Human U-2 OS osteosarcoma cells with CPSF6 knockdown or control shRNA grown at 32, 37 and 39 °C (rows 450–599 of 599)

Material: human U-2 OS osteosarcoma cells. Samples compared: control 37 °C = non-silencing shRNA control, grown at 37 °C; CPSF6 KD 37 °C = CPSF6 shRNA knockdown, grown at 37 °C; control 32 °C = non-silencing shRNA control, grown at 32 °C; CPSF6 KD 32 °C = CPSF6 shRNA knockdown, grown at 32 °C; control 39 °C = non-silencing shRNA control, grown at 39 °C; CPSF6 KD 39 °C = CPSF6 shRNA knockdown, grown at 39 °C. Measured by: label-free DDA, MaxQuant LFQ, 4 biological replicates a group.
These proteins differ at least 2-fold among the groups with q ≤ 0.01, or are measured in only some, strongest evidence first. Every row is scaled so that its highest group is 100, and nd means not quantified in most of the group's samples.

* ZWINT [O95229]	control 37 °C = 26, CPSF6 KD 37 °C = 26, control 32 °C = 22, CPSF6 KD 32 °C = 43, control 39 °C = 28, CPSF6 KD 39 °C = 100
* LAMB3 [Q13751]	control 37 °C = 65, CPSF6 KD 37 °C = 92, control 32 °C = 60, CPSF6 KD 32 °C = 64, control 39 °C = 49, CPSF6 KD 39 °C = 100
* AACS [Q86V21]	control 37 °C = 100, CPSF6 KD 37 °C = 43, control 32 °C = 62, CPSF6 KD 32 °C = 50, control 39 °C = 96, CPSF6 KD 39 °C = nd
* SH3BGRL3 [Q9H299]	control 37 °C = 78, CPSF6 KD 37 °C = 51, control 32 °C = 64, CPSF6 KD 32 °C = 49, control 39 °C = 100, CPSF6 KD 39 °C = 48
* NDUFS4 [O43181]	control 37 °C = 100, CPSF6 KD 37 °C = 80, control 32 °C = 63, CPSF6 KD 32 °C = 46, control 39 °C = 89, CPSF6 KD 39 °C = 76
* FNDC3A [Q9Y2H6]	control 37 °C = 100, CPSF6 KD 37 °C = 59, control 32 °C = 61, CPSF6 KD 32 °C = 41, control 39 °C = 88, CPSF6 KD 39 °C = 58
* SETD7 [Q8WTS6]	control 37 °C = 42, CPSF6 KD 37 °C = 93, control 32 °C = 59, CPSF6 KD 32 °C = 82, control 39 °C = 49, CPSF6 KD 39 °C = 100
* UBE2H [P62256]	control 37 °C = 79, CPSF6 KD 37 °C = 37, control 32 °C = 50, CPSF6 KD 32 °C = nd, control 39 °C = 100, CPSF6 KD 39 °C = 36
* DAD1 [P61803]	control 37 °C = 81, CPSF6 KD 37 °C = 65, control 32 °C = 58, CPSF6 KD 32 °C = 45, control 39 °C = 100, CPSF6 KD 39 °C = 90
* NME7 [Q9Y5B8]	control 37 °C = 72, CPSF6 KD 37 °C = 80, control 32 °C = 50, CPSF6 KD 32 °C = 49, control 39 °C = 88, CPSF6 KD 39 °C = 100
* TTYH3 [Q9C0H2]	control 37 °C = 85, CPSF6 KD 37 °C = 47, control 32 °C = 69, CPSF6 KD 32 °C = 43, control 39 °C = 100, CPSF6 KD 39 °C = nd
* PLCB3 [Q01970]	control 37 °C = 100, CPSF6 KD 37 °C = 63, control 32 °C = 72, CPSF6 KD 32 °C = 50, control 39 °C = 85, CPSF6 KD 39 °C = 49
* UACA [Q9BZF9]	control 37 °C = 44, CPSF6 KD 37 °C = 51, control 32 °C = 67, CPSF6 KD 32 °C = 100, control 39 °C = 36, CPSF6 KD 39 °C = 45
* AASS [Q9UDR5]	control 37 °C = 62, CPSF6 KD 37 °C = 90, control 32 °C = 50, CPSF6 KD 32 °C = 72, control 39 °C = 52, CPSF6 KD 39 °C = 100
* CDC45 [O75419]	control 37 °C = 64, CPSF6 KD 37 °C = 55, control 32 °C = 76, CPSF6 KD 32 °C = 100, control 39 °C = 54, CPSF6 KD 39 °C = 45
* BRI3BP [Q8WY22]	control 37 °C = nd, CPSF6 KD 37 °C = 99, control 32 °C = 49, CPSF6 KD 32 °C = 85, control 39 °C = nd, CPSF6 KD 39 °C = 100
* MPP7 [Q5T2T1]	control 37 °C = 100, CPSF6 KD 37 °C = 52, control 32 °C = 67, CPSF6 KD 32 °C = 46, control 39 °C = 73, CPSF6 KD 39 °C = 54
* MYO1D [O94832]	control 37 °C = 100, CPSF6 KD 37 °C = 66, control 32 °C = 73, CPSF6 KD 32 °C = 47, control 39 °C = 91, CPSF6 KD 39 °C = 70
* SORT1 [Q99523]	control 37 °C = 54, CPSF6 KD 37 °C = 100, control 32 °C = 56, CPSF6 KD 32 °C = 43, control 39 °C = 40, CPSF6 KD 39 °C = 95
* ADI1 [Q9BV57]	control 37 °C = 67, CPSF6 KD 37 °C = 39, control 32 °C = 100, CPSF6 KD 32 °C = 77, control 39 °C = 70, CPSF6 KD 39 °C = 38
* FUT8 [Q9BYC5]	control 37 °C = 69, CPSF6 KD 37 °C = 98, control 32 °C = 53, CPSF6 KD 32 °C = 52, control 39 °C = 49, CPSF6 KD 39 °C = 100
* RAB4A [P20338]	control 37 °C = 100, CPSF6 KD 37 °C = 72, control 32 °C = 87, CPSF6 KD 32 °C = 90, control 39 °C = 26, CPSF6 KD 39 °C = 37
* SYNJ2BP [P57105]	control 37 °C = 57, CPSF6 KD 37 °C = 79, control 32 °C = 38, CPSF6 KD 32 °C = 54, control 39 °C = 65, CPSF6 KD 39 °C = 100
* GBP2 [P32456]	control 37 °C = 38, CPSF6 KD 37 °C = 95, control 32 °C = 73, CPSF6 KD 32 °C = 77, control 39 °C = 55, CPSF6 KD 39 °C = 100
* RNF213 [Q63HN8]	control 37 °C = 100, CPSF6 KD 37 °C = 94, control 32 °C = 41, CPSF6 KD 32 °C = 43, control 39 °C = 80, CPSF6 KD 39 °C = 97
* RNASET2 [O00584]	control 37 °C = 83, CPSF6 KD 37 °C = 48, control 32 °C = 64, CPSF6 KD 32 °C = 42, control 39 °C = 100, CPSF6 KD 39 °C = 58
* BDH2 [Q9BUT1]	control 37 °C = 68, CPSF6 KD 37 °C = 50, control 32 °C = 76, CPSF6 KD 32 °C = 37, control 39 °C = 100, CPSF6 KD 39 °C = 57
* IFRD2 [Q12894]	control 37 °C = 58, CPSF6 KD 37 °C = 60, control 32 °C = 63, CPSF6 KD 32 °C = 100, control 39 °C = 52, CPSF6 KD 39 °C = 40
* PRP4K [Q13523]	control 37 °C = 89, CPSF6 KD 37 °C = 49, control 32 °C = 100, CPSF6 KD 32 °C = 44, control 39 °C = 77, CPSF6 KD 39 °C = 46
* KCTD12 [Q96CX2]	control 37 °C = 100, CPSF6 KD 37 °C = 44, control 32 °C = 63, CPSF6 KD 32 °C = 47, control 39 °C = 85, CPSF6 KD 39 °C = nd
* MELTF [P08582]	control 37 °C = 100, CPSF6 KD 37 °C = 75, control 32 °C = 86, CPSF6 KD 32 °C = 50, control 39 °C = 94, CPSF6 KD 39 °C = 80
* PDCD6 [O75340]	control 37 °C = 78, CPSF6 KD 37 °C = 45, control 32 °C = 69, CPSF6 KD 32 °C = 46, control 39 °C = 100, CPSF6 KD 39 °C = 52
* TM9SF3 [Q9HD45]	control 37 °C = 57, CPSF6 KD 37 °C = 83, control 32 °C = 46, CPSF6 KD 32 °C = 58, control 39 °C = 67, CPSF6 KD 39 °C = 100
* PWP1 [Q13610]	control 37 °C = 63, CPSF6 KD 37 °C = 58, control 32 °C = 100, CPSF6 KD 32 °C = 91, control 39 °C = 60, CPSF6 KD 39 °C = 48
* CT45A3/CT45A2/CT45A9/… [Q8NHU0]	control 37 °C = 56, CPSF6 KD 37 °C = 100, control 32 °C = 49, CPSF6 KD 32 °C = 76, control 39 °C = 66, CPSF6 KD 39 °C = 89
* ABRACL [Q9P1F3]	control 37 °C = 100, CPSF6 KD 37 °C = 41, control 32 °C = 76, CPSF6 KD 32 °C = 36, control 39 °C = 84, CPSF6 KD 39 °C = nd
* TFB2M [Q9H5Q4]	control 37 °C = 57, CPSF6 KD 37 °C = 45, control 32 °C = 86, CPSF6 KD 32 °C = 100, control 39 °C = 55, CPSF6 KD 39 °C = 49
* SOX9/SOX10/SOX8 [P48436]	control 37 °C = 100, CPSF6 KD 37 °C = 75, control 32 °C = 52, CPSF6 KD 32 °C = 41, control 39 °C = 94, CPSF6 KD 39 °C = nd
* NDUFA2 [O43678]	control 37 °C = 100, CPSF6 KD 37 °C = 75, control 32 °C = 65, CPSF6 KD 32 °C = 48, control 39 °C = 98, CPSF6 KD 39 °C = 79
* PGLS [O95336]	control 37 °C = 79, CPSF6 KD 37 °C = 60, control 32 °C = 57, CPSF6 KD 32 °C = 48, control 39 °C = 100, CPSF6 KD 39 °C = 57
* HIGD1A [Q9Y241]	control 37 °C = 50, CPSF6 KD 37 °C = 63, control 32 °C = 75, CPSF6 KD 32 °C = 100, control 39 °C = 37, CPSF6 KD 39 °C = 49
* AGTRAP [Q6RW13]	control 37 °C = 82, CPSF6 KD 37 °C = 87, control 32 °C = 44, CPSF6 KD 32 °C = 73, control 39 °C = 87, CPSF6 KD 39 °C = 100
* PDPK1/PDPK2P [O15530]	control 37 °C = 67, CPSF6 KD 37 °C = 60, control 32 °C = 47, CPSF6 KD 32 °C = 42, control 39 °C = 100, CPSF6 KD 39 °C = 69
* S100A6 [P06703]	control 37 °C = 100, CPSF6 KD 37 °C = 43, control 32 °C = 95, CPSF6 KD 32 °C = 48, control 39 °C = 69, CPSF6 KD 39 °C = 29
* MAN1A1 [P33908]	control 37 °C = 99, CPSF6 KD 37 °C = 75, control 32 °C = 47, CPSF6 KD 32 °C = nd, control 39 °C = 100, CPSF6 KD 39 °C = 80
* ARPC1A [Q92747]	control 37 °C = 65, CPSF6 KD 37 °C = 88, control 32 °C = 50, CPSF6 KD 32 °C = 67, control 39 °C = 74, CPSF6 KD 39 °C = 100
* HMOX1 [P09601]	control 37 °C = 59, CPSF6 KD 37 °C = 69, control 32 °C = 91, CPSF6 KD 32 °C = 100, control 39 °C = 61, CPSF6 KD 39 °C = 50
* SMOC1 [Q9H4F8]	control 37 °C = 94, CPSF6 KD 37 °C = 42, control 32 °C = nd, CPSF6 KD 32 °C = nd, control 39 °C = 100, CPSF6 KD 39 °C = 48
* MRI1 [Q9BV20]	control 37 °C = 46, CPSF6 KD 37 °C = 48, control 32 °C = 100, CPSF6 KD 32 °C = 87, control 39 °C = nd, CPSF6 KD 39 °C = nd
* AMIGO2 [Q86SJ2]	control 37 °C = 64, CPSF6 KD 37 °C = 100, control 32 °C = 55, CPSF6 KD 32 °C = 46, control 39 °C = 58, CPSF6 KD 39 °C = 91
* PRKAB2 [O43741]	control 37 °C = 47, CPSF6 KD 37 °C = 84, control 32 °C = 53, CPSF6 KD 32 °C = 61, control 39 °C = 66, CPSF6 KD 39 °C = 100
* ANKFY1 [Q9P2R3]	control 37 °C = 100, CPSF6 KD 37 °C = 43, control 32 °C = 56, CPSF6 KD 32 °C = nd, control 39 °C = 70, CPSF6 KD 39 °C = 43
* AGRN [O00468]	control 37 °C = 100, CPSF6 KD 37 °C = 76, control 32 °C = 68, CPSF6 KD 32 °C = 49, control 39 °C = 79, CPSF6 KD 39 °C = 76
* UBE2T [Q9NPD8]	control 37 °C = 39, CPSF6 KD 37 °C = 35, control 32 °C = 51, CPSF6 KD 32 °C = 100, control 39 °C = nd, CPSF6 KD 39 °C = nd
* SERPINE2 [P07093]	control 37 °C = 82, CPSF6 KD 37 °C = 100, control 32 °C = 49, CPSF6 KD 32 °C = 64, control 39 °C = 79, CPSF6 KD 39 °C = 95
* ZNF512 [Q96ME7]	control 37 °C = 90, CPSF6 KD 37 °C = 56, control 32 °C = 66, CPSF6 KD 32 °C = 50, control 39 °C = 100, CPSF6 KD 39 °C = 54
* CLGN [O14967]	control 37 °C = 49, CPSF6 KD 37 °C = 87, control 32 °C = 47, CPSF6 KD 32 °C = 100, control 39 °C = nd, CPSF6 KD 39 °C = 82
* LZIC [Q8WZA0]	control 37 °C = 62, CPSF6 KD 37 °C = 93, control 32 °C = 49, CPSF6 KD 32 °C = 79, control 39 °C = 80, CPSF6 KD 39 °C = 100
* TPD52L1 [Q16890]	control 37 °C = 57, CPSF6 KD 37 °C = 90, control 32 °C = 48, CPSF6 KD 32 °C = 48, control 39 °C = 58, CPSF6 KD 39 °C = 100
* EHD2 [Q9NZN4]	control 37 °C = 68, CPSF6 KD 37 °C = nd, control 32 °C = 100, CPSF6 KD 32 °C = 48, control 39 °C = 65, CPSF6 KD 39 °C = 53
* PTK2 [Q05397]	control 37 °C = 77, CPSF6 KD 37 °C = 96, control 32 °C = 49, CPSF6 KD 32 °C = 49, control 39 °C = 62, CPSF6 KD 39 °C = 100
* NCK2 [O43639]	control 37 °C = 85, CPSF6 KD 37 °C = 48, control 32 °C = nd, CPSF6 KD 32 °C = nd, control 39 °C = 100, CPSF6 KD 39 °C = 48
* ACAA1 [P09110]	control 37 °C = 70, CPSF6 KD 37 °C = 43, control 32 °C = 57, CPSF6 KD 32 °C = nd, control 39 °C = 100, CPSF6 KD 39 °C = nd
* NUF2 [Q9BZD4]	control 37 °C = 61, CPSF6 KD 37 °C = 63, control 32 °C = 60, CPSF6 KD 32 °C = 100, control 39 °C = 61, CPSF6 KD 39 °C = 48
* S100A16 [Q96FQ6]	control 37 °C = 100, CPSF6 KD 37 °C = 63, control 32 °C = 91, CPSF6 KD 32 °C = 69, control 39 °C = 82, CPSF6 KD 39 °C = 48
* FDFT1 [P37268]	control 37 °C = 53, CPSF6 KD 37 °C = 61, control 32 °C = 71, CPSF6 KD 32 °C = 100, control 39 °C = 43, CPSF6 KD 39 °C = 63
* DHCR24 [Q15392]	control 37 °C = 63, CPSF6 KD 37 °C = 93, control 32 °C = 48, CPSF6 KD 32 °C = 98, control 39 °C = 69, CPSF6 KD 39 °C = 100
* ALG6 [Q9Y672]	control 37 °C = 88, CPSF6 KD 37 °C = 73, control 32 °C = 49, CPSF6 KD 32 °C = 51, control 39 °C = 100, CPSF6 KD 39 °C = 93
* ISG20 [Q96AZ6]	control 37 °C = 75, CPSF6 KD 37 °C = 56, control 32 °C = 100, CPSF6 KD 32 °C = 55, control 39 °C = 83, CPSF6 KD 39 °C = 47
* GOPC [Q9HD26]	control 37 °C = 100, CPSF6 KD 37 °C = 58, control 32 °C = 47, CPSF6 KD 32 °C = 45, control 39 °C = 94, CPSF6 KD 39 °C = 62
* SMARCA2 [P51531]	control 37 °C = 68, CPSF6 KD 37 °C = 87, control 32 °C = 45, CPSF6 KD 32 °C = 61, control 39 °C = 71, CPSF6 KD 39 °C = 100
* RAB6B [Q9NRW1]	control 37 °C = 63, CPSF6 KD 37 °C = 76, control 32 °C = 36, CPSF6 KD 32 °C = nd, control 39 °C = 78, CPSF6 KD 39 °C = 100
* S100A4 [P26447]	control 37 °C = 62, CPSF6 KD 37 °C = nd, control 32 °C = 100, CPSF6 KD 32 °C = 40, control 39 °C = 63, CPSF6 KD 39 °C = nd
* SNX17 [Q15036]	control 37 °C = 100, CPSF6 KD 37 °C = 61, control 32 °C = 81, CPSF6 KD 32 °C = 49, control 39 °C = 88, CPSF6 KD 39 °C = 51
* KIF22 [Q14807]	control 37 °C = 32, CPSF6 KD 37 °C = 32, control 32 °C = 32, CPSF6 KD 32 °C = 100, control 39 °C = 31, CPSF6 KD 39 °C = 41
* SBNO1 [A3KN83]	control 37 °C = 57, CPSF6 KD 37 °C = 80, control 32 °C = 70, CPSF6 KD 32 °C = 100, control 39 °C = 49, CPSF6 KD 39 °C = 73
* NPC2 [P61916]	control 37 °C = 100, CPSF6 KD 37 °C = 57, control 32 °C = 50, CPSF6 KD 32 °C = 46, control 39 °C = 95, CPSF6 KD 39 °C = 59
* LYRM7 [Q5U5X0]	control 37 °C = 46, CPSF6 KD 37 °C = 92, control 32 °C = 65, CPSF6 KD 32 °C = 100, control 39 °C = 50, CPSF6 KD 39 °C = 88
* TXNRD2 [Q9NNW7]	control 37 °C = 100, CPSF6 KD 37 °C = 62, control 32 °C = 79, CPSF6 KD 32 °C = 42, control 39 °C = 82, CPSF6 KD 39 °C = 46
* STAT2 [P52630]	control 37 °C = 100, CPSF6 KD 37 °C = 59, control 32 °C = 41, CPSF6 KD 32 °C = 48, control 39 °C = 98, CPSF6 KD 39 °C = 60
* IL13RA2 [Q14627]	control 37 °C = 46, CPSF6 KD 37 °C = 72, control 32 °C = 70, CPSF6 KD 32 °C = 100, control 39 °C = 45, CPSF6 KD 39 °C = 76
* SUMO2/SUMO4 [P61956]	control 37 °C = 72, CPSF6 KD 37 °C = 66, control 32 °C = 100, CPSF6 KD 32 °C = 80, control 39 °C = 38, CPSF6 KD 39 °C = 37
* LRRC1 [Q9BTT6]	control 37 °C = 64, CPSF6 KD 37 °C = 92, control 32 °C = 48, CPSF6 KD 32 °C = 55, control 39 °C = 59, CPSF6 KD 39 °C = 100
* FASTKD2 [Q9NYY8]	control 37 °C = 60, CPSF6 KD 37 °C = 59, control 32 °C = 100, CPSF6 KD 32 °C = 89, control 39 °C = 48, CPSF6 KD 39 °C = 54
* ACSF3 [Q4G176]	control 37 °C = 91, CPSF6 KD 37 °C = 69, control 32 °C = 45, CPSF6 KD 32 °C = 53, control 39 °C = 100, CPSF6 KD 39 °C = 76
* TOPBP1 [Q92547]	control 37 °C = nd, CPSF6 KD 37 °C = 59, control 32 °C = 38, CPSF6 KD 32 °C = 100, control 39 °C = nd, CPSF6 KD 39 °C = 52
* PGM5 [Q15124]	control 37 °C = 95, CPSF6 KD 37 °C = 76, control 32 °C = 70, CPSF6 KD 32 °C = 46, control 39 °C = 100, CPSF6 KD 39 °C = 74
* PRKACB [P22694]	control 37 °C = 37, CPSF6 KD 37 °C = 86, control 32 °C = nd, CPSF6 KD 32 °C = 73, control 39 °C = nd, CPSF6 KD 39 °C = 100
* CEP41 [Q9BYV8]	control 37 °C = 43, CPSF6 KD 37 °C = 88, control 32 °C = nd, CPSF6 KD 32 °C = 62, control 39 °C = 61, CPSF6 KD 39 °C = 100
* TMEM205 [Q6UW68]	control 37 °C = 56, CPSF6 KD 37 °C = 82, control 32 °C = 66, CPSF6 KD 32 °C = 100, control 39 °C = 50, CPSF6 KD 39 °C = 71
* UGGT2 [Q9NYU1]	control 37 °C = 75, CPSF6 KD 37 °C = 69, control 32 °C = 100, CPSF6 KD 32 °C = 69, control 39 °C = 49, CPSF6 KD 39 °C = 61
* RANBP6 [O60518]	control 37 °C = 73, CPSF6 KD 37 °C = 49, control 32 °C = 100, CPSF6 KD 32 °C = 79, control 39 °C = 68, CPSF6 KD 39 °C = 59
* STK39 [Q9UEW8]	control 37 °C = 48, CPSF6 KD 37 °C = 83, control 32 °C = 61, CPSF6 KD 32 °C = 100, control 39 °C = nd, CPSF6 KD 39 °C = 79
* DHRS4/DHRS4L1 [Q9BTZ2]	control 37 °C = 100, CPSF6 KD 37 °C = 54, control 32 °C = 77, CPSF6 KD 32 °C = 43, control 39 °C = 90, CPSF6 KD 39 °C = 57
* DCAF8L2 [P0C7V8]	control 37 °C = 48, CPSF6 KD 37 °C = 63, control 32 °C = 44, CPSF6 KD 32 °C = 57, control 39 °C = 49, CPSF6 KD 39 °C = 100
* ACAD10 [Q6JQN1]	control 37 °C = 100, CPSF6 KD 37 °C = 57, control 32 °C = 47, CPSF6 KD 32 °C = nd, control 39 °C = 77, CPSF6 KD 39 °C = 64
* PMM1 [Q92871]	control 37 °C = 100, CPSF6 KD 37 °C = 47, control 32 °C = 61, CPSF6 KD 32 °C = 52, control 39 °C = 85, CPSF6 KD 39 °C = 42
* KYNU [Q16719]	control 37 °C = 38, CPSF6 KD 37 °C = 66, control 32 °C = 58, CPSF6 KD 32 °C = 100, control 39 °C = 38, CPSF6 KD 39 °C = 43
* PVALB [P20472]	control 37 °C = 41, CPSF6 KD 37 °C = nd, control 32 °C = 51, CPSF6 KD 32 °C = 37, control 39 °C = 100, CPSF6 KD 39 °C = nd
* ARVCF [O00192]	control 37 °C = 100, CPSF6 KD 37 °C = 62, control 32 °C = 59, CPSF6 KD 32 °C = 35, control 39 °C = 88, CPSF6 KD 39 °C = 73
* PIK3C2A [O00443]	control 37 °C = 60, CPSF6 KD 37 °C = 37, control 32 °C = 100, CPSF6 KD 32 °C = 48, control 39 °C = 47, CPSF6 KD 39 °C = 52
* NHLRC3 [Q5JS37]	control 37 °C = 67, CPSF6 KD 37 °C = 100, control 32 °C = 48, CPSF6 KD 32 °C = 88, control 39 °C = 71, CPSF6 KD 39 °C = 92
* TMEM245 [Q9H330]	control 37 °C = 31, CPSF6 KD 37 °C = 100, control 32 °C = 39, CPSF6 KD 32 °C = 71, control 39 °C = 34, CPSF6 KD 39 °C = 68
* AP2A2 [O94973]	control 37 °C = 81, CPSF6 KD 37 °C = 93, control 32 °C = 56, CPSF6 KD 32 °C = 48, control 39 °C = 74, CPSF6 KD 39 °C = 100
* UBE2M [P61081]	control 37 °C = 62, CPSF6 KD 37 °C = 73, control 32 °C = 95, CPSF6 KD 32 °C = 100, control 39 °C = 47, CPSF6 KD 39 °C = 60
* YIPF6 [Q96EC8]	control 37 °C = 50, CPSF6 KD 37 °C = 94, control 32 °C = nd, CPSF6 KD 32 °C = 73, control 39 °C = 49, CPSF6 KD 39 °C = 100
* MINPP1 [Q9UNW1]	control 37 °C = 91, CPSF6 KD 37 °C = 72, control 32 °C = 59, CPSF6 KD 32 °C = 50, control 39 °C = 100, CPSF6 KD 39 °C = 87
* NOP10 [Q9NPE3]	control 37 °C = 85, CPSF6 KD 37 °C = 88, control 32 °C = 100, CPSF6 KD 32 °C = 86, control 39 °C = 60, CPSF6 KD 39 °C = 48
* NDUFA7 [O95182]	control 37 °C = 100, CPSF6 KD 37 °C = 74, control 32 °C = 57, CPSF6 KD 32 °C = 50, control 39 °C = 87, CPSF6 KD 39 °C = 72
* MROH1 [Q8NDA8]	control 37 °C = 100, CPSF6 KD 37 °C = 83, control 32 °C = 64, CPSF6 KD 32 °C = 47, control 39 °C = 64, CPSF6 KD 39 °C = 71
* BCKDK [O14874]	control 37 °C = 62, CPSF6 KD 37 °C = 100, control 32 °C = 47, CPSF6 KD 32 °C = 77, control 39 °C = 49, CPSF6 KD 39 °C = 82
* LAMTOR2 [Q9Y2Q5]	control 37 °C = nd, CPSF6 KD 37 °C = 24, control 32 °C = nd, CPSF6 KD 32 °C = nd, control 39 °C = 100, CPSF6 KD 39 °C = 89
* PPIF [P30405]	control 37 °C = 52, CPSF6 KD 37 °C = 79, control 32 °C = 87, CPSF6 KD 32 °C = 100, control 39 °C = 31, CPSF6 KD 39 °C = 42
* CNOT7 [Q9UIV1]	control 37 °C = 100, CPSF6 KD 37 °C = 62, control 32 °C = 63, CPSF6 KD 32 °C = 71, control 39 °C = 35, CPSF6 KD 39 °C = 41
* ZC2HC1A [Q96GY0]	control 37 °C = 96, CPSF6 KD 37 °C = 52, control 32 °C = 73, CPSF6 KD 32 °C = 45, control 39 °C = 100, CPSF6 KD 39 °C = 49
* FN3KRP [Q9HA64]	control 37 °C = 71, CPSF6 KD 37 °C = 46, control 32 °C = 59, CPSF6 KD 32 °C = 43, control 39 °C = 100, CPSF6 KD 39 °C = 42
* ARHGEF10 [O15013]	control 37 °C = 100, CPSF6 KD 37 °C = 65, control 32 °C = 68, CPSF6 KD 32 °C = 50, control 39 °C = 68, CPSF6 KD 39 °C = 58
* GLRX [P35754]	control 37 °C = 100, CPSF6 KD 37 °C = 69, control 32 °C = 64, CPSF6 KD 32 °C = 42, control 39 °C = 98, CPSF6 KD 39 °C = 58
* LAMA5 [O15230]	control 37 °C = 100, CPSF6 KD 37 °C = 83, control 32 °C = 68, CPSF6 KD 32 °C = 49, control 39 °C = 63, CPSF6 KD 39 °C = 76
* USP22 [Q9UPT9]	control 37 °C = 61, CPSF6 KD 37 °C = 77, control 32 °C = 49, CPSF6 KD 32 °C = 74, control 39 °C = 98, CPSF6 KD 39 °C = 100
* SLC26A2 [P50443]	control 37 °C = 100, CPSF6 KD 37 °C = 58, control 32 °C = 89, CPSF6 KD 32 °C = nd, control 39 °C = 71, CPSF6 KD 39 °C = 43
* PRC1 [O43663]	control 37 °C = 54, CPSF6 KD 37 °C = 63, control 32 °C = 48, CPSF6 KD 32 °C = 100, control 39 °C = 61, CPSF6 KD 39 °C = 54
* CARD19 [Q96LW7]	control 37 °C = 89, CPSF6 KD 37 °C = 65, control 32 °C = 60, CPSF6 KD 32 °C = 48, control 39 °C = 100, CPSF6 KD 39 °C = 76
* SKA3 [Q8IX90]	control 37 °C = nd, CPSF6 KD 37 °C = 50, control 32 °C = 42, CPSF6 KD 32 °C = 100, control 39 °C = nd, CPSF6 KD 39 °C = nd
* TRIM26 [Q12899]	control 37 °C = 59, CPSF6 KD 37 °C = 49, control 32 °C = 84, CPSF6 KD 32 °C = 100, control 39 °C = 67, CPSF6 KD 39 °C = 61
* TRUB1 [Q8WWH5]	control 37 °C = 65, CPSF6 KD 37 °C = 47, control 32 °C = 100, CPSF6 KD 32 °C = 76, control 39 °C = nd, CPSF6 KD 39 °C = nd
* DCAKD [Q8WVC6]	control 37 °C = 51, CPSF6 KD 37 °C = 63, control 32 °C = 68, CPSF6 KD 32 °C = 100, control 39 °C = 51, CPSF6 KD 39 °C = 44
* TVP23B/TVP23C [Q9NYZ1]	control 37 °C = 39, CPSF6 KD 37 °C = 79, control 32 °C = 50, CPSF6 KD 32 °C = 67, control 39 °C = 45, CPSF6 KD 39 °C = 100
* XRCC1 [P18887]	control 37 °C = 71, CPSF6 KD 37 °C = 76, control 32 °C = 67, CPSF6 KD 32 °C = 100, control 39 °C = 49, CPSF6 KD 39 °C = 67
* NDUFB8 [O95169]	control 37 °C = 100, CPSF6 KD 37 °C = 70, control 32 °C = 56, CPSF6 KD 32 °C = 46, control 39 °C = 72, CPSF6 KD 39 °C = 57
* MYO9B [Q13459]	control 37 °C = 100, CPSF6 KD 37 °C = 80, control 32 °C = 43, CPSF6 KD 32 °C = 77, control 39 °C = 86, CPSF6 KD 39 °C = 83
* GDF15 [Q99988]	control 37 °C = nd, CPSF6 KD 37 °C = 84, control 32 °C = nd, CPSF6 KD 32 °C = 49, control 39 °C = nd, CPSF6 KD 39 °C = 100
* RASA4/RASA4B [O43374]	control 37 °C = 85, CPSF6 KD 37 °C = 46, control 32 °C = 100, CPSF6 KD 32 °C = 60, control 39 °C = 58, CPSF6 KD 39 °C = nd
* TNS3 [Q68CZ2]	control 37 °C = 81, CPSF6 KD 37 °C = 53, control 32 °C = 100, CPSF6 KD 32 °C = 71, control 39 °C = 51, CPSF6 KD 39 °C = 40
* GUK1 [Q16774]	control 37 °C = 71, CPSF6 KD 37 °C = 60, control 32 °C = 53, CPSF6 KD 32 °C = 48, control 39 °C = 100, CPSF6 KD 39 °C = 70
* TBC1D13 [Q9NVG8]	control 37 °C = 87, CPSF6 KD 37 °C = 57, control 32 °C = 67, CPSF6 KD 32 °C = 44, control 39 °C = 100, CPSF6 KD 39 °C = nd
* SYAP1 [Q96A49]	control 37 °C = 50, CPSF6 KD 37 °C = 79, control 32 °C = 80, CPSF6 KD 32 °C = 100, control 39 °C = 44, CPSF6 KD 39 °C = 64
* HMGN2 [P05204]	control 37 °C = 56, CPSF6 KD 37 °C = 47, control 32 °C = 100, CPSF6 KD 32 °C = 63, control 39 °C = 76, CPSF6 KD 39 °C = 46
* MTRR [Q9UBK8]	control 37 °C = 100, CPSF6 KD 37 °C = nd, control 32 °C = 73, CPSF6 KD 32 °C = 49, control 39 °C = 79, CPSF6 KD 39 °C = nd
* SPNS1 [Q9H2V7]	control 37 °C = 80, CPSF6 KD 37 °C = 48, control 32 °C = 82, CPSF6 KD 32 °C = 65, control 39 °C = 100, CPSF6 KD 39 °C = 77
* FBXO2 [Q9UK22]	control 37 °C = 77, CPSF6 KD 37 °C = 50, control 32 °C = 100, CPSF6 KD 32 °C = nd, control 39 °C = nd, CPSF6 KD 39 °C = nd
* DYSF [O75923]	control 37 °C = 100, CPSF6 KD 37 °C = nd, control 32 °C = 61, CPSF6 KD 32 °C = nd, control 39 °C = 72, CPSF6 KD 39 °C = nd
* VKORC1L1 [Q8N0U8]	control 37 °C = 56, CPSF6 KD 37 °C = nd, control 32 °C = nd, CPSF6 KD 32 °C = nd, control 39 °C = 48, CPSF6 KD 39 °C = 100
* AKAP17A [Q02040]	control 37 °C = 83, CPSF6 KD 37 °C = 87, control 32 °C = 92, CPSF6 KD 32 °C = 100, control 39 °C = nd, CPSF6 KD 39 °C = 46
* RECQL5 [O94762]	control 37 °C = 72, CPSF6 KD 37 °C = 91, control 32 °C = 63, CPSF6 KD 32 °C = 100, control 39 °C = nd, CPSF6 KD 39 °C = nd
* BLM [P54132]	control 37 °C = nd, CPSF6 KD 37 °C = nd, control 32 °C = nd, CPSF6 KD 32 °C = 100, control 39 °C = nd, CPSF6 KD 39 °C = 80
* PTPN2 [P17706]	control 37 °C = 95, CPSF6 KD 37 °C = 80, control 32 °C = 100, CPSF6 KD 32 °C = nd, control 39 °C = nd, CPSF6 KD 39 °C = nd
* UTS2 [O95399]	control 37 °C = 87, CPSF6 KD 37 °C = 98, control 32 °C = 93, CPSF6 KD 32 °C = 100, control 39 °C = nd, CPSF6 KD 39 °C = nd
* TMSB15A/TMSB15B [P0CG34]	control 37 °C = 90, CPSF6 KD 37 °C = 86, control 32 °C = 96, CPSF6 KD 32 °C = 100, control 39 °C = nd, CPSF6 KD 39 °C = nd
* HNRNPLL [Q8WVV9]	control 37 °C = 100, CPSF6 KD 37 °C = nd, control 32 °C = 100, CPSF6 KD 32 °C = nd, control 39 °C = 94, CPSF6 KD 39 °C = nd